== TCA cycle metabolites in nuclear fractions of human H3K27M DIPG cells under glutamine withdrawal and alpha-ketoglutarate rescue ==

Patient-derived diffuse intrinsic pontine glioma cell lines with the H3K27M histone mutation were cultured with glutamine, without it, or without it but with added alpha-ketoglutarate, and nuclear fractions were measured by GC-MS. Alpha-ketoglutarate is both a TCA cycle intermediate and the co-substrate of histone demethylases such as JMJD3, which removes H3K27 trimethylation. Nuclear levels of these metabolites are therefore of interest for chromatin regulation as well as metabolism.

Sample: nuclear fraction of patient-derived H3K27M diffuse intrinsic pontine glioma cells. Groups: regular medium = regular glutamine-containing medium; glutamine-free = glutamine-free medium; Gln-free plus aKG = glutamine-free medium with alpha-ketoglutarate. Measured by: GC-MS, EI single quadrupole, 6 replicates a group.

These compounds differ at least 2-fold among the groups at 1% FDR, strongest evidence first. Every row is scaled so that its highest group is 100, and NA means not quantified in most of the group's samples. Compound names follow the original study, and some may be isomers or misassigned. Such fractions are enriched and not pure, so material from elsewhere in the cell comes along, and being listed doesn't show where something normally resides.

Metabolite	regular medium	glutamine-free	Gln-free plus aKG
Succinic acid	100	22	24
Aspartic acid	100	24	21
2-Oxoglutaric acid	45	34	100
Malic acid	100	40	66
Glutamic acid	100	38	39

Glutamate, succinate and aspartate are markedly lower without glutamine, and supplementation restores neither glutamate nor succinate. 2-Oxoglutarate is highest with added alpha-ketoglutarate, and malate partially recovers. Small metabolites move freely through nuclear pores, so this fraction largely reflects cellular pools, and each condition combines two cell lines.